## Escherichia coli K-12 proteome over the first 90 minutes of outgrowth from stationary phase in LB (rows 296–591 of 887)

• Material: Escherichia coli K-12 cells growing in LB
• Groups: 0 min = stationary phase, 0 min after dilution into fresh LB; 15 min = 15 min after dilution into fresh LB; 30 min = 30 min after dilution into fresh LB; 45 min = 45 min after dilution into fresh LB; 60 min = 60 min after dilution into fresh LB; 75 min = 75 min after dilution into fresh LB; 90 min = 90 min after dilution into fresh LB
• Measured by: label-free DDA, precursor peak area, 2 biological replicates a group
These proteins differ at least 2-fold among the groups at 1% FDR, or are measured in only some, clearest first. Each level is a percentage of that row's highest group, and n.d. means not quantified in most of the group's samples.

gene	protein	0 min	15 min	30 min	45 min	60 min	75 min	90 min
sucA	2-oxoglutarate dehydrogenase E1 component	100	96	85	67	47	34	22
rdsA	Ribosomal RNA dihydrouridine synthase	9	17	12	34	78	70	100
dhaL	PEP-dependent dihydroxyacetone kinase, ADP-binding subunit DhaL	100	80	47	35	10	20	7
katG	Catalase-peroxidase	100	94	72	58	35	32	21
ydcF	Protein YdcF	88	100	83	72	48	37	21
slp	Outer membrane protein Slp	100	79	84	68	38	32	18
tolR	Tol-Pal system protein TolR	14	21	26	32	51	57	100
ppiA	Peptidyl-prolyl cis-trans isomerase A	100	87	89	72	31	26	13
dadX	Alanine racemase, catabolic	100	95	77	64	55	41	18
yhbO	Protein/nucleic acid deglycase 2	100	86	80	63	47	40	20
nuoF	NADH-quinone oxidoreductase subunit F	100	92	84	77	52	42	23
glpA	Anaerobic glycerol-3-phosphate dehydrogenase subunit A	97	100	87	69	51	39	26
pckA	Phosphoenolpyruvate carboxykinase (ATP)	100	92	79	65	43	35	19
exuR	Exu regulon transcriptional regulator	15	18	11	28	51	58	100
iscR	HTH-type transcriptional regulator IscR	17	29	38	48	65	77	100
hchA	Protein/nucleic acid deglycase 1	100	92	91	67	41	34	22
sucD	Succinate--CoA ligase [ADP-forming] subunit alpha	99	100	90	69	49	41	26
rpmH	Large ribosomal subunit protein bL34	14	20	36	41	65	100	87
gatB	PTS system galactitol-specific EIIB component	100	38	36	15	8	4	n.d.
ttdA	L(+)-tartrate dehydratase subunit alpha	100	90	66	47	29	23	14
speA	Biosynthetic arginine decarboxylase	21	20	28	37	62	69	100
glpC	Anaerobic glycerol-3-phosphate dehydrogenase subunit C	100	92	56	47	29	27	17
ybdK	Putative glutamate--cysteine ligase 2	100	75	54	36	16	16	5
gadB	Glutamate decarboxylase beta	100	85	73	57	41	32	22
rfbB	dTDP-glucose 4,6-dehydratase 1	23	29	47	66	82	100	77
rarA	Replication-associated recombination protein A	10	14	20	30	52	67	100
rsxB	Ion-translocating oxidoreductase complex subunit B	n.d.	8	32	25	46	54	100
gabD	Succinate-semialdehyde dehydrogenase [NADP(+)] GabD	100	94	77	62	40	32	26
pbpG	D-alanyl-D-alanine endopeptidase	n.d.	n.d.	9	29	59	100	97
ybjQ	UPF0145 protein YbjQ	68	100	90	75	60	49	22
malT	HTH-type transcriptional regulator MalT	13	13	6	n.d.	16	n.d.	100
rpsT	Small ribosomal subunit protein bS20	17	21	34	40	54	64	100
sspB	Stringent starvation protein B	15	14	24	31	40	70	100
rapZ	RNase adapter protein RapZ	100	66	47	28	30	6	n.d.
ycfP	UPF0227 protein YcfP	100	82	68	60	39	35	17
cysJ	Sulfite reductase [NADPH] flavoprotein alpha-component	100	94	95	68	52	24	18
yebC	Probable transcriptional regulatory protein YebC	20	20	28	38	54	69	100
oppA	Periplasmic oligopeptide-binding protein OppA	100	93	77	65	50	39	26
putA	Bifunctional protein PutA	100	92	85	74	55	45	25
arcA	Aerobic respiration control protein ArcA	96	100	87	71	48	47	21
elbB	Glyoxalase ElbB	100	64	52	39	20	19	13
der	GTPase Der	26	32	47	60	82	90	100
trmL	tRNA (cytidine(34)-2'-O)-methyltransferase	18	32	54	80	80	100	81
aldA	Lactaldehyde dehydrogenase	100	96	77	67	52	40	26
galR	HTH-type transcriptional regulator GalR	89	98	47	100	52	10	8
wbbJ	Putative lipopolysaccharide biosynthesis O-acetyl transferase WbbJ	18	21	31	46	73	72	100
rplP	Large ribosomal subunit protein uL16	27	26	43	45	66	81	100
trhP	tRNA hydroxylation protein P	24	45	84	98	100	99	71
galK	Galactokinase	100	80	82	57	50	42	18
poxB	Pyruvate dehydrogenase [ubiquinone]	100	100	86	68	55	41	24
tar	Methyl-accepting chemotaxis protein II	100	93	83	77	64	48	27
hsdS	Type I restriction enzyme EcoKI specificity subunit	14	25	9	16	50	67	100
cbpA	Curved DNA-binding protein	100	96	76	66	46	39	28
argT	Lysine/arginine/ornithine-binding periplasmic protein	100	97	85	74	61	47	25
rcnB	Nickel/cobalt homeostasis protein RcnB	100	77	51	26	12	15	15
pyrB	Aspartate carbamoyltransferase catalytic subunit	100	66	66	55	41	29	7
trmD	tRNA (guanine-N(1)-)-methyltransferase	26	22	33	39	47	71	100
fadH	2,4-dienoyl-CoA reductase [(2E)-enoyl-CoA-producing]	17	17	22	26	63	58	100
glpT	Glycerol-3-phosphate transporter	100	82	87	47	22	19	23
rlmJ	Ribosomal RNA large subunit methyltransferase J	25	29	45	64	86	96	100
rluC	Ribosomal large subunit pseudouridine synthase C	23	27	35	48	85	99	100
lnt	Apolipoprotein N-acyltransferase	14	17	20	42	57	56	100
parE	DNA topoisomerase 4 subunit B	24	26	34	45	62	80	100
rnpA	Ribonuclease P protein component	18	24	48	55	64	100	64
rplJ	Large ribosomal subunit protein uL10	25	24	34	46	69	100	99
rlmL	Ribosomal RNA large subunit methyltransferase K/L	16	21	36	48	70	70	100
cysK	Cysteine synthase A	100	90	86	60	42	37	26
moaB	Molybdenum cofactor biosynthesis protein B	100	84	67	49	23	22	18
yjbJ	UPF0337 protein YjbJ	100	96	81	69	45	46	19
rlmF	Ribosomal RNA large subunit methyltransferase F	17	24	30	39	64	70	100
ypfH	Esterase YpfH	100	93	59	32	6	13	n.d.
ycbB	Probable L,D-transpeptidase YcbB	8	27	14	26	100	n.d.	n.d.
uspF	Universal stress protein F	100	82	77	63	35	39	20
pyrH	Uridylate kinase	20	22	28	35	54	67	100
rnc	Ribonuclease 3	26	33	56	71	99	100	87
cydD	Glutathione/L-cysteine transport system ATP-binding/permease protein CydD	21	19	25	34	47	53	100
minC	Septum site-determining protein MinC	17	19	22	26	41	48	100
otsA	Trehalose-6-phosphate synthase	100	94	88	78	66	51	26
solA	N-methyl-L-tryptophan oxidase	100	83	90	60	18	28	12
rsmH	Ribosomal RNA small subunit methyltransferase H	25	30	36	41	62	77	100
yciH	Uncharacterized protein YciH	17	21	37	60	84	100	100
cysM	Cysteine synthase B	78	100	91	56	14	16	14
pyrG	CTP synthase	24	22	30	45	66	100	83
pheA	Bifunctional chorismate mutase/prephenate dehydratase	100	85	69	59	50	39	20
yjdC	HTH-type transcriptional regulator YjdC	100	80	84	62	55	37	16
ppsA	Phosphoenolpyruvate synthase	100	87	78	64	51	37	23
eptC	Phosphoethanolamine transferase EptC	29	18	23	32	56	74	100
dacB	D-alanyl-D-alanine carboxypeptidase DacB	16	25	29	27	60	59	100
malE	Maltose/maltodextrin-binding periplasmic protein	100	93	81	74	64	44	26
cmoM	tRNA 5-carboxymethoxyuridine methyltransferase	14	16	19	25	41	51	100
qorA	Quinone oxidoreductase 1	100	85	82	71	49	35	23
prmA	Ribosomal protein L11 methyltransferase	16	25	37	61	78	100	81
tsx	Nucleoside-specific channel-forming protein Tsx	100	42	27	14	7	13	14
udp	Uridine phosphorylase	99	100	87	72	42	33	23
osmC	Peroxiredoxin OsmC	100	100	80	70	41	36	23
rplT	Large ribosomal subunit protein bL20	24	32	38	54	63	95	100
btuB	Vitamin B12 transporter BtuB	21	21	25	32	55	63	100
seqA	Negative modulator of initiation of replication	24	22	23	28	42	53	100
yhbS	Uncharacterized N-acetyltransferase YhbS	100	60	46	32	29	23	22
otsB	Trehalose-6-phosphate phosphatase	100	88	74	70	60	45	22
fucI	L-fucose isomerase	73	100	32	40	10	8	n.d.
ycjG	L-Ala-D/L-Glu epimerase	87	100	83	56	35	7	n.d.
secY	Protein translocase subunit SecY	22	23	44	55	83	100	49
ynjE	Thiosulfate sulfurtransferase YnjE	100	76	57	47	25	21	8
flgC	Flagellar basal-body rod protein FlgC	65	18	14	25	11	12	100
fliC	Flagellin	60	97	89	100	61	44	25
yaiL	Uncharacterized protein YaiL	21	30	19	35	80	98	100
yibF	Uncharacterized GST-like protein YibF	100	99	82	60	28	32	14
yjiA	Zinc chaperone YjiA	98	82	100	46	47	8	n.d.
wzzB	Chain length determinant protein	33	30	44	48	69	86	100
rbn	Ribonuclease BN	9	45	68	83	75	89	100
dnaE	DNA polymerase III subunit alpha	16	26	45	61	100	99	81
mdoB	Phosphoglycerol transferase I	13	22	46	46	88	100	80
malQ	4-alpha-glucanotransferase	100	100	67	61	52	27	16
rpsI	Small ribosomal subunit protein uS9	27	26	41	47	56	73	100
mepA	Penicillin-insensitive murein endopeptidase	8	10	14	21	47	48	100
yggU	UPF0235 protein YggU	19	23	23	39	67	85	100
lamB	Maltoporin	100	81	80	63	47	32	22
rseA	Anti-sigma-E factor RseA	28	14	37	45	74	100	87
glnH	Glutamine-binding periplasmic protein	100	94	79	69	57	45	30
melA	Alpha-galactosidase	100	96	74	56	36	44	13
puuA	Gamma-glutamylputrescine synthetase PuuA	100	99	65	41	22	18	n.d.
nanY	2,7-anhydro-N-acetylneuraminate hydratase	79	100	65	35	22	12	14
ydcH	Uncharacterized protein YdcH	100	84	59	46	30	26	24
truB	tRNA pseudouridine synthase B	22	27	49	53	60	83	100
manZ	PTS system mannose-specific EIID component	79	100	72	56	33	24	16
ftsN	Cell division protein FtsN	15	20	17	23	32	45	100
ydeI	Uncharacterized protein YdeI	100	89	86	74	53	50	24
yfeX	Dye-decolorizing peroxidase YfeX	100	98	95	74	46	35	19
trg	Methyl-accepting chemotaxis protein III	100	96	94	85	70	55	27
lepA	Elongation factor 4	25	26	41	50	67	84	100
yeaD	Putative glucose-6-phosphate 1-epimerase	78	100	68	48	23	35	15
ghrA	Glyoxylate/hydroxypyruvate reductase A	100	82	56	51	36	35	17
ycbJ	Uncharacterized protein YcbJ	68	100	85	62	41	28	17
queD	6-carboxy-5,6,7,8-tetrahydropterin synthase	12	20	38	28	42	55	100
dusA	tRNA-dihydrouridine(20/20a) synthase	25	24	43	64	76	92	100
hdhA	7alpha-hydroxysteroid dehydrogenase	100	94	91	71	58	41	31
tpiA	Triosephosphate isomerase	100	73	71	48	35	31	25
grxA	Glutaredoxin 1	22	21	26	31	41	63	100
rimM	Ribosome maturation factor RimM	21	20	37	38	68	90	100
dcyD	D-cysteine desulfhydrase	100	98	83	64	38	38	18
wecC	UDP-N-acetyl-D-mannosamine dehydrogenase	20	25	27	39	68	87	100
wbbK	Putative glycosyltransferase WbbK	18	19	37	46	64	72	100
tas	Protein tas	100	90	87	67	47	39	20
preT	NAD-dependent dihydropyrimidine dehydrogenase subunit PreT	97	100	92	75	58	42	28
yfcD	Uncharacterized Nudix hydrolase YfcD	21	21	23	30	43	51	100
dxr	1-deoxy-D-xylulose 5-phosphate reductoisomerase	16	26	23	31	67	60	100
aspA	Aspartate ammonia-lyase	100	100	90	78	67	39	33
tig	Trigger factor	34	35	49	59	79	92	100
fabH	Beta-ketoacyl-[acyl-carrier-protein] synthase III	31	37	50	57	74	74	100
ptsP	Phosphoenolpyruvate-dependent phosphotransferase system	86	97	100	82	51	49	15
fadA	3-ketoacyl-CoA thiolase FadA	97	100	76	69	44	31	25
yqjH	NADPH-dependent ferric-chelate reductase	91	100	100	100	65	95	17
agp	Glucose-1-phosphatase	96	100	86	78	61	48	33
dps	DNA protection during starvation protein	76	99	100	68	56	45	30
mepK	Peptidoglycan L,D-endopeptidase MepK	n.d.	32	10	26	49	44	100
ynfE	Putative dimethyl sulfoxide reductase chain YnfE	68	98	100	94	88	83	16
yehS	Uncharacterized protein YehS	17	29	34	44	55	64	100
mrdA	Peptidoglycan D,D-transpeptidase MrdA	17	26	25	45	65	68	100
modA	Molybdate-binding protein ModA	93	100	85	79	70	56	32
uvrC	UvrABC system protein C	10	20	20	33	47	53	100
sspA	Stringent starvation protein A	100	62	93	75	54	55	22
xthA	Exodeoxyribonuclease III	93	93	100	67	50	51	20
ung	Uracil-DNA glycosylase	26	35	75	71	100	97	58
lptE	LPS-assembly lipoprotein LptE	22	26	35	42	59	66	100
rplB	Large ribosomal subunit protein uL2	28	28	52	62	79	100	100
rpmB	Large ribosomal subunit protein bL28	21	22	34	46	60	86	100
ispF	2-C-methyl-D-erythritol 2,4-cyclodiphosphate synthase	100	90	55	38	11	10	10
sufD	Iron-sulfur cluster assembly protein SufD	98	100	95	94	64	57	20
uhpA	Transcriptional regulatory protein UhpA	13	22	9	13	34	55	100
acuI	Probable acrylyl-CoA reductase AcuI	100	97	81	67	57	43	32
ppiB	Peptidyl-prolyl cis-trans isomerase B	100	93	100	86	68	51	26
glgA	Glycogen synthase	100	87	79	65	49	36	25
pstS	Phosphate-binding protein PstS	33	36	96	95	100	81	50
uidR	HTH-type transcriptional regulator UidR	n.d.	n.d.	13	16	29	51	100
ybgI	GTP cyclohydrolase 1 type 2 homolog	100	76	58	28	38	21	29
proC	Pyrroline-5-carboxylate reductase	100	93	96	68	44	40	25
nanK	N-acetylmannosamine kinase	84	90	75	66	100	72	19
rluF	Dual-specificity RNA pseudouridine synthase RluF	21	15	12	32	55	56	100
hemL	Glutamate-1-semialdehyde 2,1-aminomutase	30	32	38	50	69	72	100
menB	1,4-dihydroxy-2-naphthoyl-CoA synthase	89	94	100	83	67	68	28
chrR	Quinone reductase	100	92	83	77	61	45	21
truA	tRNA pseudouridine synthase A	10	10	71	47	100	100	85
gpmI	2,3-bisphosphoglycerate-independent phosphoglycerate mutase	21	27	27	46	81	100	81
proXp-y	Multifunctional Ser/Thr-tRNA deacylase ProXp-y	95	79	100	72	26	44	13
cdd	Cytidine deaminase	97	100	79	74	45	38	29
guaB	Inosine-5'-monophosphate dehydrogenase	32	37	50	64	75	89	100
rplU	Large ribosomal subunit protein bL21	41	30	37	41	57	89	100
cadA	Inducible lysine decarboxylase	28	17	21	19	41	85	100
maeB	NADP-dependent malic enzyme	100	98	81	71	60	49	31
glcB	Malate synthase G	100	88	69	58	48	37	31
rpsG	Small ribosomal subunit protein uS7	26	29	41	49	65	79	100
cspD	Cold shock-like protein CspD	100	97	78	73	64	43	26
yccU	Uncharacterized protein YccU	100	77	52	50	28	33	20
ratB	UPF0125 protein RatB	23	31	13	25	72	92	100
modC	Molybdenum import ATP-binding protein ModC	96	60	100	67	29	25	12
lpoA	Penicillin-binding protein activator LpoA	29	30	38	48	66	70	100
prs	Ribose-phosphate pyrophosphokinase	36	40	52	61	85	94	100
yfgM	Ancillary SecYEG translocon subunit	29	30	35	45	54	78	100
xylF	D-xylose-binding periplasmic protein	100	95	85	80	64	44	30
ydcJ	2-oxoadipate dioxygenase/decarboxylase	86	100	76	65	50	43	28
rplR	Large ribosomal subunit protein uL18	31	29	50	59	70	91	100
frdC	Fumarate reductase subunit C	100	95	87	77	70	49	26
carB	Carbamoyl phosphate synthase large chain	30	31	30	31	55	74	100
yajO	1-deoxyxylulose-5-phosphate synthase YajO	100	82	63	58	56	44	30
glnG	DNA-binding transcriptional regulator NtrC	65	67	100	60	52	69	15
moaE	Molybdopterin synthase catalytic subunit	100	88	62	72	30	44	19
era	GTPase Era	17	21	22	43	58	75	100
gatD	Galactitol 1-phosphate 5-dehydrogenase	100	99	91	84	80	57	31
glpK	Glycerol kinase	100	99	85	72	62	50	35
eco	Ecotin	100	77	71	60	47	52	30
plsB	Glycerol-3-phosphate acyltransferase	100	72	72	72	55	51	23
ychF	Ribosome-binding ATPase YchF	35	37	56	70	77	88	100
rsmB	Ribosomal RNA small subunit methyltransferase B	32	26	34	50	54	69	100
ygdI	Uncharacterized lipoprotein YgdI	98	100	96	90	75	45	34
yhhM	Uncharacterized protein YhhM	90	100	84	54	62	40	13
sufS	Cysteine desulfurase	100	81	49	25	13	21	14
nagB	Glucosamine-6-phosphate deaminase	100	100	89	72	56	49	32
aer	Aerotaxis receptor	96	100	74	52	65	36	19
ybaK	Cys-tRNA(Pro)/Cys-tRNA(Cys) deacylase YbaK	28	28	34	40	56	80	100
purF	Amidophosphoribosyltransferase	23	22	31	42	61	67	100
rnhA	Ribonuclease HI	19	17	18	18	40	51	100
yibL	Uncharacterized protein YibL	24	25	29	40	52	64	100
ybhK	Putative gluconeogenesis factor	22	40	48	53	63	60	100
iscX	Protein IscX	25	25	40	36	53	81	100
pepP	Xaa-Pro aminopeptidase	100	95	80	65	51	40	34
uxaC	Uronate isomerase	68	100	81	56	47	38	28
erpA	Iron-sulfur cluster insertion protein ErpA	30	35	41	43	56	79	100
rplS	Large ribosomal subunit protein bL19	35	35	52	61	79	100	82
cpoB	Cell division coordinator CpoB	34	31	36	44	57	78	100
entA	2,3-dihydro-2,3-dihydroxybenzoate dehydrogenase	26	36	32	45	65	82	100
ygiB	UPF0441 protein YgiB	19	26	20	22	37	50	100
pgi	Glucose-6-phosphate isomerase	83	100	89	62	38	34	24
dld	Quinone-dependent D-lactate dehydrogenase	89	100	94	80	63	49	33
rpsU	Small ribosomal subunit protein bS21	29	25	45	51	64	100	100
rnr	Ribonuclease R	100	90	93	71	35	35	20
rpsD	Small ribosomal subunit protein uS4	33	34	54	63	74	100	98
rluD	Ribosomal large subunit pseudouridine synthase D	100	60	86	33	12	13	15
malY	Protein MalY	97	100	59	46	27	24	14
ahr	Aldehyde reductase Ahr	94	100	94	83	69	56	26
tdh	L-threonine 3-dehydrogenase	100	92	83	72	68	60	29
arcB	Aerobic respiration control sensor protein ArcB	100	99	78	80	45	43	22
pflB	Formate acetyltransferase 1	100	94	87	76	62	54	33
hpt	Hypoxanthine phosphoribosyltransferase	80	80	100	100	54	66	12
ompR	DNA-binding dual transcriptional regulator OmpR	100	98	84	70	57	49	38
ansB	L-asparaginase 2	96	100	89	84	64	46	36
clpB	Chaperone protein ClpB	100	91	81	68	54	47	37
gldA	Glycerol dehydrogenase	100	96	81	48	42	33	30
def	Peptide deformylase	28	28	35	42	53	67	100
yaiW	Uncharacterized protein YaiW	22	18	31	42	46	56	100
selD	Selenide, water dikinase	33	36	39	53	79	98	100
hsdR	Type I restriction enzyme EcoKI endonuclease subunit	100	100	81	64	59	45	29
spy	Periplasmic chaperone Spy	98	100	84	62	48	41	26
nusG	Transcription termination/antitermination protein NusG	35	38	47	62	71	71	100
pgl	6-phosphogluconolactonase	100	93	67	52	43	34	35
hisG	ATP phosphoribosyltransferase	100	94	89	73	34	40	26
yiiM	Protein YiiM	100	79	72	62	50	40	31
folA	Dihydrofolate reductase	33	53	52	63	87	100	88
ybbJ	Inner membrane protein YbbJ	81	97	100	69	39	32	18
rsmE	Ribosomal RNA small subunit methyltransferase E	21	25	28	31	48	63	100
mukF	Chromosome partition protein MukF	29	36	36	57	71	96	100
deoB	Phosphopentomutase	97	97	100	87	63	52	30
yjbQ	UPF0047 protein YjbQ	72	100	90	71	62	45	24
ppiD	Periplasmic chaperone PpiD	38	39	41	49	60	71	100
dhaK	PEP-dependent dihydroxyacetone kinase, dihydroxyacetone-binding subunit DhaK	100	69	79	58	28	36	20
ygiW	Protein YgiW	100	89	72	50	32	32	25
yccF	Inner membrane protein YccF	21	29	44	46	61	67	100
pykA	Pyruvate kinase II	100	84	88	71	57	44	32
cydB	Cytochrome bd-I ubiquinol oxidase subunit 2	100	91	85	74	67	55	16
acnA	Aconitate hydratase A	81	83	91	85	74	100	31
yafK	Putative L,D-transpeptidase YafK	n.d.	28	55	61	100	100	84
yqhD	NADPH-dependent aldehyde reductase YqhD	100	85	97	79	70	59	28
ynfF	Probable dimethyl sulfoxide reductase chain YnfF	85	100	89	87	59	64	26
glk	Glucokinase	96	100	84	72	57	41	31
xseA	Exodeoxyribonuclease 7 large subunit	24	33	28	32	63	77	100
folC	Dihydrofolate synthase/folylpolyglutamate synthase	36	30	54	69	84	100	98
ribA	GTP cyclohydrolase-2	100	94	97	77	49	51	20
yjjA	Uncharacterized protein YjjA	30	28	53	64	66	100	89
ybeL	Uncharacterized protein YbeL	100	84	78	70	49	51	34
gadC	Glutamate/gamma-aminobutyrate antiporter	100	94	90	62	55	44	34
rbsB	Ribose import binding protein RbsB	100	97	90	83	66	55	35
glsA1	Glutaminase 1	100	83	70	64	39	39	24
radA	DNA repair protein RadA	19	22	34	31	56	54	100
amiC	N-acetylmuramoyl-L-alanine amidase AmiC	23	23	31	34	49	51	100
ffh	Signal recognition particle protein	37	38	43	54	69	82	100
guaA	GMP synthase [glutamine-hydrolyzing]	28	29	44	52	76	87	100
rplV	Large ribosomal subunit protein uL22	33	31	47	59	78	100	93
murB	UDP-N-acetylenolpyruvoylglucosamine reductase	23	24	26	49	89	92	100
fumC	Fumarate hydratase class II	96	100	77	70	59	46	36
rpoZ	DNA-directed RNA polymerase subunit omega	31	23	30	41	39	70	100
acnB	Aconitate hydratase B	100	98	87	69	56	49	39
parC	DNA topoisomerase 4 subunit A	32	32	43	48	59	76	100
gyrA	DNA gyrase subunit A	35	32	36	47	68	82	100
mukE	Chromosome partition protein MukE	34	22	22	42	46	100	56
yjjX	Inosine/xanthosine triphosphatase	32	37	40	60	84	100	97
tufA	Elongation factor Tu 1	41	38	46	47	64	72	100